**Human abdominal drain fluid after pancreatic surgery, with and without postoperative leakage, on days 1, 3 and 5 (rows 1–184 of 368)**

Fluid was collected from abdominal drains placed during pancreatic surgery and grouped by postoperative day and by whether the patient developed a postoperative leak. A leak lets pancreatic juice, which is rich in digestive enzymes, escape into the abdomen. Drain amylase is the usual clinical test for this. Drain fluid is a mix of peritoneal exudate, blood-derived proteins and material from the healing surgical wound.

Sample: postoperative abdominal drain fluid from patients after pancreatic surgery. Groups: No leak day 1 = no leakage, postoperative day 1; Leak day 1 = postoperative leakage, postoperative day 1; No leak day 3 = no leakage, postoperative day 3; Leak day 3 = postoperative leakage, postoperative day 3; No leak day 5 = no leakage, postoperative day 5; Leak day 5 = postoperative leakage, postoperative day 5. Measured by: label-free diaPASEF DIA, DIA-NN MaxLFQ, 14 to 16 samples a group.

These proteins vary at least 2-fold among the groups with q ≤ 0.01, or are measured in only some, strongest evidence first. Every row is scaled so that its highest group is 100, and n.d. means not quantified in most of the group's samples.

| Gene name | Name | No leak day 1 | Leak day 1 | No leak day 3 | Leak day 3 | No leak day 5 | Leak day 5 |
| --- | --- | --- | --- | --- | --- | --- | --- |
| COL3A1 | Collagen alpha-1(III) chain | 3 | n.d. | 58 | 35 | 98 | 100 |
| COL5A1 | Collagen alpha-1(V) chain | 9 | 6 | 37 | 31 | 100 | 96 |
| COL1A1 | Collagen alpha-1(I) chain | 10 | 8 | 54 | 42 | 100 | 85 |
| LOX | Protein-lysine 6-oxidase | 6 | 6 | 34 | 28 | 85 | 100 |
| VSIG4 | V-set and immunoglobulin domain-containing protein 4 | 19 | 9 | 83 | 85 | 100 | 96 |
| CPA1 | Carboxypeptidase A1 | 3 | 100 | 1 | 19 | n.d. | 11 |
| MB | Myoglobin | 100 | 94 | 17 | 16 | 8 | 9 |
| AMY2B | Alpha-amylase 2B | 2 | 100 | n.d. | 10 | n.d. | 8 |
| CTSB | Cathepsin B | 29 | 18 | 100 | 99 | 56 | 90 |
| CRP | C-reactive protein | 8 | 6 | 54 | 67 | 43 | 100 |
| CA3 | Carbonic anhydrase 3 | 49 | 100 | 19 | 38 | 8 | 17 |
| AMY2A/AMY2B/AMY1B/… | Pancreatic alpha-amylase | 4 | 100 | n.d. | 11 | n.d. | 4 |
| POSTN | Periostin | 20 | 14 | 40 | 25 | 100 | 97 |
| ADH1B/ADH1C/ADH1A | All-trans-retinol dehydrogenase [NAD(+)] ADH1B | 69 | 100 | 16 | 17 | 16 | 16 |
| ALDH1A1 | Aldehyde dehydrogenase 1A1 | 41 | 100 | 17 | 34 | 14 | 21 |
| EPX | Eosinophil peroxidase | 23 | 7 | 35 | 6 | 100 | 29 |
| CD248 | Endosialin | 18 | 15 | 47 | 36 | 100 | 73 |
| PNLIP | Pancreatic triacylglycerol lipase | 4 | 100 | n.d. | 18 | n.d. | 17 |
| TNC | Tenascin | 31 | 16 | 73 | 42 | 100 | 51 |
| CD163 | Scavenger receptor cysteine-rich type 1 protein M130 | 28 | 23 | 73 | 64 | 78 | 100 |
| SOD1 | Superoxide dismutase [Cu-Zn] | 30 | 100 | 17 | 32 | 14 | 25 |
| COL6A1 | Collagen alpha-1(VI) chain | 34 | 18 | 74 | 48 | 89 | 100 |
| PLTP | Phospholipid transfer protein | 23 | 17 | 95 | 60 | 100 | 100 |
| PRG2 | Bone marrow proteoglycan | 15 | 8 | 38 | 9 | 100 | 16 |
| H1-4/H1-2/H1-3 | Histone H1.4 | 21 | 13 | 87 | 100 | 81 | 92 |
| MMP2 | 72 kDa type IV collagenase | 28 | 17 | 79 | 49 | 100 | 77 |
| COL1A2 | Collagen alpha-2(I) chain | 18 | 16 | 56 | 44 | 100 | 92 |
| TGFBI | Transforming growth factor-beta-induced protein ig-h3 | 24 | 14 | 45 | 30 | 100 | 65 |
| PF4/PF4V1 | Platelet factor 4 | 65 | 100 | 12 | 13 | n.d. | 15 |
| TAGLN | Transgelin | 100 | 94 | 45 | 29 | 25 | 23 |
| SELENBP1 | Methanethiol oxidase | 50 | 100 | 24 | 46 | 17 | 31 |
| LRG1 | Leucine-rich alpha-2-glycoprotein | 29 | 16 | 71 | 71 | 71 | 100 |
| RNASE1 | Ribonuclease pancreatic | 44 | 19 | 83 | 59 | 100 | 81 |
| SAA2/SAA1 | Serum amyloid A-2 protein | 22 | 6 | 73 | 100 | 29 | 69 |
| Y-FGCZCont00362 | P02070 SWISS-PROT:P02070 (Bos taurus) Hemoglobin subunit beta | 21 | 100 | 12 | 54 | 11 | 25 |
| CKM | Creatine kinase M-type | 80 | 100 | 36 | 29 | 12 | 16 |
| CPB1 | Carboxypeptidase B | 7 | 100 | n.d. | 24 | n.d. | 31 |
| EFEMP1 | EGF-containing fibulin-like extracellular matrix protein 1 | 34 | 20 | 73 | 57 | 100 | 88 |
| S100A4 | Protein S100-A4 | 21 | 63 | 17 | 100 | 22 | 48 |
| PRDX2 | Peroxiredoxin-2 | 45 | 100 | 21 | 50 | 14 | 39 |
| PRSS1 | Serine protease 1 | 7 | 100 | n.d. | 22 | n.d. | 25 |
| GOT1 | Aspartate aminotransferase, cytoplasmic | 75 | 100 | 48 | 56 | 32 | 42 |
| HBD | Hemoglobin subunit delta | 50 | 100 | 25 | 84 | 20 | 52 |
| FSTL1 | Follistatin-related protein 1 | 27 | 22 | 66 | 49 | 92 | 100 |
| PRDX6 | Peroxiredoxin-6 | 48 | 100 | 26 | 44 | 22 | 39 |
| Y-FGCZCont00347 | P01966 SWISS-PROT:P01966 (Bos taurus) Hemoglobin subunit alpha | 7 | 68 | 10 | 79 | 29 | 100 |
| DAG1 | Dystroglycan 1 | 37 | 20 | 100 | 47 | 93 | 87 |
| HBG1/HBG2 | Hemoglobin subunit gamma-1 | 22 | 100 | 14 | 35 | 11 | 24 |
| B4GALT1 | Beta-1,4-galactosyltransferase 1 | 41 | 26 | 84 | 53 | 86 | 100 |
| LTF | Lactotransferrin | 77 | 66 | 34 | 100 | 19 | 46 |
| PRDX4 | Peroxiredoxin-4 | 23 | 100 | n.d. | 22 | n.d. | 16 |
| FGG | Fibrinogen gamma chain | 29 | 21 | 58 | 40 | 100 | 89 |
| CA1 | Carbonic anhydrase 1 | 49 | 100 | 26 | 57 | 22 | 44 |
| FCGBP | IgGFc-binding protein | 31 | 32 | 79 | 52 | 100 | 84 |
| ALAD | Delta-aminolevulinic acid dehydratase | 58 | 100 | 33 | 57 | 21 | 36 |
| AZU1 | Azurocidin | 30 | 55 | 17 | 100 | 15 | 54 |
| MST1/MST1L | Hepatocyte growth factor-like protein | 73 | 44 | 100 | 29 | 98 | 62 |
| IGFBP4 | Insulin-like growth factor-binding protein 4 | 36 | 23 | 88 | 81 | 53 | 100 |
| GCLC | Glutamate--cysteine ligase catalytic subunit | 71 | 100 | 32 | 51 | 25 | 42 |
| GNPTG | N-acetylglucosamine-1-phosphotransferase subunit gamma | 57 | 24 | 99 | 50 | 100 | 83 |
| VCAN | Versican core protein | 44 | 25 | 75 | 91 | 100 | 86 |
| PITHD1 | PITH domain-containing protein 1 | 49 | 100 | 25 | 43 | 25 | 36 |
| CAT | Catalase | 50 | 100 | 27 | 75 | 28 | 43 |
| MXRA5 | Matrix-remodeling-associated protein 5 | n.d. | n.d. | 53 | 30 | 100 | 73 |
| FGA | Fibrinogen alpha chain | 32 | 20 | 64 | 51 | 100 | 98 |
| PCOLCE | Procollagen C-endopeptidase enhancer 1 | 37 | 26 | 73 | 49 | 100 | 96 |
| CAMP | Cathelicidin antimicrobial peptide | 67 | 83 | 37 | 100 | 22 | 43 |
| ITIH3 | Inter-alpha-trypsin inhibitor heavy chain H3 | 45 | 26 | 70 | 42 | 100 | 88 |
| PTPA | Serine/threonine-protein phosphatase 2A activator | 47 | 100 | 39 | 66 | 33 | 53 |
| BLVRB | Flavin reductase (NADPH) | 47 | 100 | 29 | 48 | 21 | 40 |
| SPARC | SPARC | 56 | 28 | 66 | 42 | 100 | 85 |
| CAVIN1 | Caveolae-associated protein 1 | 100 | 90 | n.d. | 23 | n.d. | n.d. |
| SLC2A1 | Solute carrier family 2, facilitated glucose transporter member 1 | 52 | 100 | 16 | 41 | 21 | 41 |
| FGB | Fibrinogen beta chain | 37 | 26 | 63 | 46 | 100 | 90 |
| BPGM | Bisphosphoglycerate mutase | 62 | 100 | 30 | 73 | 27 | 44 |
| SLC4A1 | Band 3 anion transport protein | 48 | 100 | 19 | 34 | 17 | 44 |
| COL6A3 | Collagen alpha-3(VI) chain | 45 | 28 | 74 | 54 | 100 | 68 |
| PEBP1 | Phosphatidylethanolamine-binding protein 1 | 65 | 100 | 44 | 45 | 33 | 43 |
| FABP1 | Fatty acid-binding protein, liver | 100 | 68 | 25 | 15 | 36 | 23 |
| ORM1 | Alpha-1-acid glycoprotein 1 | 38 | 28 | 89 | 60 | 100 | 70 |
| S100A11 | Protein S100-A11 | 36 | 36 | 27 | 100 | 28 | 60 |
| CA2 | Carbonic anhydrase 2 | 65 | 100 | 29 | 69 | 25 | 42 |
| NRP1 | Neuropilin-1 | 47 | 30 | 100 | 44 | 85 | 89 |
| PSMB2 | Proteasome subunit beta type-2 | 58 | 100 | 45 | 90 | 42 | 72 |
| ST13 | Hsc70-interacting protein | 37 | 100 | 27 | 51 | 28 | 34 |
| TIMP1 | Metalloproteinase inhibitor 1 | 53 | 31 | 100 | 94 | 91 | 86 |
| MDH1 | Malate dehydrogenase, cytoplasmic | 61 | 100 | 39 | 56 | 33 | 41 |
| GATM | Glycine amidinotransferase, mitochondrial | 20 | 100 | n.d. | n.d. | n.d. | n.d. |
| SERPINA3 | Alpha-1-antichymotrypsin | 39 | 24 | 75 | 51 | 100 | 91 |
| IGHV3-74 | Immunoglobulin heavy variable 3-74 | 10 | 68 | 11 | 70 | 43 | 100 |
| HTRA1 | Serine protease HTRA1 | 36 | 28 | 56 | 36 | 100 | 83 |
| GLO1 | Lactoylglutathione lyase | 56 | 100 | 33 | 53 | 36 | 50 |
| RPL17 | Large ribosomal subunit protein uL22 | 78 | 35 | 95 | 46 | 100 | n.d. |
| RHAG | Ammonium transporter Rh type A | 51 | 100 | 20 | 38 | 23 | 38 |
| FBN1 | Fibrillin-1 | 47 | 31 | 74 | 47 | 100 | 82 |
| SERPINA5 | Plasma serine protease inhibitor | 100 | 89 | 48 | 31 | 65 | 45 |
| MFAP4 | Microfibril-associated glycoprotein 4 | 43 | 18 | 62 | 42 | 77 | 100 |
| RPS10 | Small ribosomal subunit protein eS10 | 67 | 42 | 97 | 45 | 100 | 55 |
| ANK1 | Ankyrin-1 | 64 | 100 | 30 | 42 | 20 | 39 |
| MMP9 | Matrix metalloproteinase-9 | 71 | 84 | 38 | 100 | 24 | 57 |
| SERPINA1 | Alpha-1-antitrypsin | 47 | 33 | 76 | 66 | 97 | 100 |
| GPD1 | Glycerol-3-phosphate dehydrogenase [NAD(+)], cytoplasmic | 80 | 100 | n.d. | 25 | n.d. | n.d. |
| FBLN2 | Fibulin-2 | 39 | n.d. | 85 | 51 | 100 | 86 |
| PRTN3 | Myeloblastin | 44 | 63 | 26 | 100 | 20 | 43 |
| PXDN | Peroxidasin homolog | 36 | n.d. | 58 | 62 | 100 | 81 |
| CTSG | Cathepsin G | 75 | 69 | 43 | 100 | 22 | 43 |
| CSF1R | Macrophage colony-stimulating factor 1 receptor | 53 | 28 | 92 | 60 | 87 | 100 |
| PRG4 | Proteoglycan 4 | 35 | 34 | 86 | 73 | 100 | 100 |
| ADSL | Adenylosuccinate lyase | 66 | 100 | 38 | 60 | 33 | 42 |
| ACO1 | Cytoplasmic aconitate hydratase | 63 | 100 | 45 | 43 | 46 | 47 |
| FASN | Fatty acid synthase | 78 | 100 | 34 | 37 | 46 | 41 |
| KRT8 | Keratin, type II cytoskeletal 8 | 77 | 100 | 45 | 52 | 69 | 32 |
| SLC3A2 | Amino acid transporter heavy chain SLC3A2 | 58 | 29 | 100 | 58 | 76 | 67 |
| ALDOA | Fructose-bisphosphate aldolase A | 52 | 85 | 38 | 100 | 35 | 46 |
| HAGH | Hydroxyacylglutathione hydrolase, mitochondrial | 50 | 100 | 35 | 43 | 28 | 42 |
| SFRP1 | Secreted frizzled-related protein 1 | 100 | 54 | 51 | 33 | n.d. | n.d. |
| GIMAP4 | GTPase IMAP family member 4 | 66 | 43 | 100 | 50 | 74 | 49 |
| OLFML3 | Olfactomedin-like protein 3 | 38 | 35 | 66 | 38 | 89 | 100 |
| PCMT1 | Protein-L-isoaspartate(D-aspartate) O-methyltransferase | 53 | 100 | 43 | 78 | 40 | 48 |
| TKFC | Triokinase/FMN cyclase | 84 | 100 | 46 | 56 | 42 | 40 |
| PSAT1 | Phosphoserine aminotransferase | 40 | 100 | n.d. | 27 | n.d. | n.d. |
| NPC2 | NPC intracellular cholesterol transporter 2 | 52 | 43 | 75 | 88 | 66 | 100 |
| LGALS3BP | Galectin-3-binding protein | 48 | 32 | 74 | 54 | 100 | 77 |
| ACAT2 | Acetyl-CoA acetyltransferase, cytosolic | 70 | 100 | 54 | 62 | 40 | 65 |
| SPTA1 | Spectrin alpha chain, erythrocytic 1 | 57 | 100 | 31 | 54 | 26 | 48 |
| C9 | Complement component C9 | 38 | 29 | 63 | 48 | 93 | 100 |
| FABP5 | Fatty acid-binding protein 5 | 31 | 54 | 49 | 100 | 51 | 95 |
| FABP4 | Fatty acid-binding protein, adipocyte | 64 | 100 | 40 | 42 | 29 | 43 |
| SAA1 | Serum amyloid A-1 protein | 33 | 21 | 90 | 100 | 36 | 88 |
| HPRT1 | Hypoxanthine-guanine phosphoribosyltransferase | 63 | 100 | 43 | 70 | 37 | 56 |
| ORM2 | Alpha-1-acid glycoprotein 2 | 33 | 25 | 59 | 41 | 100 | 81 |
| SPTB | Spectrin beta chain, erythrocytic | 65 | 100 | 29 | 52 | 26 | 46 |
| NID2 | Nidogen-2 | n.d. | n.d. | n.d. | 43 | 100 | 96 |
| PGM1 | Phosphoglucomutase-1 | 98 | 100 | 47 | 66 | 39 | 43 |
| TIMP2 | Metalloproteinase inhibitor 2 | 36 | 37 | 59 | 58 | 75 | 100 |
| SFRP4 | Secreted frizzled-related protein 4 | 32 | 22 | 45 | 45 | 95 | 100 |
| EPB42 | Protein 4.2 | 68 | 100 | 37 | 37 | 26 | 38 |
| NME2 | Nucleoside diphosphate kinase B | 58 | 100 | 35 | 64 | 39 | 44 |
| CKB | Creatine kinase B-type | 100 | 91 | n.d. | 26 | n.d. | n.d. |
| HMOX1 | Heme oxygenase 1 | 51 | 38 | 80 | 100 | 85 | 98 |
| MPO | Myeloperoxidase | 71 | 61 | 34 | 100 | 26 | 53 |
| LAMB1 | Laminin subunit beta-1 | 54 | 43 | 100 | 79 | 94 | 94 |
| TKT | Transketolase | 57 | 87 | 39 | 100 | 38 | 58 |
| CILP | Cartilage intermediate layer protein 1 | 63 | 40 | 80 | 43 | 100 | 58 |
| LAMA4 | Laminin subunit alpha-4 | 64 | 44 | 91 | 75 | 94 | 100 |
| PKLR | Pyruvate kinase PKLR | 73 | 100 | 36 | 64 | 41 | 52 |
| ELANE | Neutrophil elastase | 88 | 74 | 44 | 100 | 25 | 52 |
| CD14 | Monocyte differentiation antigen CD14 | 60 | 33 | 100 | 57 | 91 | 94 |
| NID1 | Nidogen-1 | 55 | 37 | 100 | 75 | 92 | 93 |
| DSC2 | Desmocollin-2 | 54 | 30 | 95 | 59 | 100 | 80 |
| QSOX1 | Sulfhydryl oxidase 1 | 58 | 39 | 97 | 58 | 100 | 96 |
| SPTAN1 | Spectrin alpha chain, non-erythrocytic 1 | 75 | 100 | 45 | 78 | 39 | 56 |
| SVEP1 | Sushi, von Willebrand factor type A, EGF and pentraxin domain-containing protein 1 | 50 | 37 | 92 | 59 | 100 | 93 |
| YWHAG | 14-3-3 protein gamma | 66 | 100 | 56 | 83 | 41 | 58 |
| LXN | Latexin | 58 | 100 | 46 | 63 | 31 | 42 |
| CLC | Galectin-10 | 23 | 22 | 51 | 34 | 100 | 44 |
| TGFBR3 | Transforming growth factor beta receptor type 3 | 39 | 27 | 100 | 42 | 63 | 65 |
| UROD | Uroporphyrinogen decarboxylase | 48 | 100 | 35 | 55 | 39 | 48 |
| EXT1 | Exostosin-1 | 100 | 65 | 77 | 30 | 65 | 44 |
| RPIA | Ribose-5-phosphate isomerase | 64 | 100 | 44 | 83 | 38 | 57 |
| P4HB | Protein disulfide-isomerase | 64 | 100 | 42 | 54 | 41 | 40 |
| C1QB | Complement C1q subcomponent subunit B | 74 | 48 | 100 | 38 | 85 | 73 |
| S100A6 | Protein S100-A6 | 28 | 77 | 23 | 100 | 32 | 57 |
| LBP | Lipopolysaccharide-binding protein | 44 | 28 | 97 | 72 | 91 | 100 |
| HMGB2 | High mobility group protein B2 | 73 | 52 | 45 | 100 | 36 | 43 |
| CLSTN1 | Calsyntenin-1 | 56 | 39 | 90 | 64 | 99 | 100 |
| MYL12A/MYL12B | Myosin regulatory light chain 12A | 41 | 48 | 32 | 100 | 44 | 44 |
| HP | Haptoglobin | 40 | 33 | 61 | 40 | 98 | 100 |
| ALPL | Alkaline phosphatase, tissue-nonspecific isozyme | 65 | 37 | 75 | 83 | 85 | 100 |
| PDLIM5 | PDZ and LIM domain protein 5 | 100 | 95 | 54 | 61 | 47 | 36 |
| VCAM1 | Vascular cell adhesion protein 1 | 55 | 30 | 100 | 53 | 76 | 68 |
| S100A9 | Protein S100-A9 | 75 | 43 | 46 | 100 | 38 | 67 |
| MYO1C | Unconventional myosin-Ic | 100 | 100 | 62 | 36 | 62 | n.d. |
| ECM2 | Extracellular matrix protein 2 | 25 | n.d. | 47 | 42 | 100 | 78 |
| TGOLN2 | Trans-Golgi network integral membrane protein 2 | 44 | 32 | 59 | 60 | 66 | 100 |
| NME1/NME2 | Nucleoside diphosphate kinase A | 60 | 100 | 36 | 62 | 39 | 46 |
| LDHA | L-lactate dehydrogenase A chain | 60 | 94 | 44 | 100 | 49 | 67 |
| LTA4H | Leukotriene A-4 hydrolase | 57 | 70 | 51 | 100 | 44 | 69 |
| CSTB | Cystatin-B | 47 | 100 | 50 | 100 | 58 | 79 |
| NAPRT | Nicotinate phosphoribosyltransferase | 68 | 100 | 47 | 93 | 41 | 48 |
| PSMA2 | Proteasome subunit alpha type-2 | 61 | 100 | 49 | 86 | 47 | 72 |
| TBCA | Tubulin-specific chaperone A | 49 | 99 | 47 | 100 | 43 | 57 |
| LAMC1 | Laminin subunit gamma-1 | 53 | 47 | 100 | 72 | 94 | 99 |
| RPS3 | Small ribosomal subunit protein uS3 | 61 | 48 | 100 | 52 | 92 | 56 |

Pancreatic digestive enzymes (amylase, triacylglycerol lipase, carboxypeptidase A1) peak on day 1 in patients who leaked and stay low in those who did not. Fibrillar collagens, lysyl oxidase, periostin and tenascin rise toward day 5 in both groups, in keeping with wound repair, while myoglobin and carbonic anhydrase 3 are highest on day 1, probably released from muscle injured during the operation. Each day's groups draw on partly different patients, so between-patient variation adds to the time trends.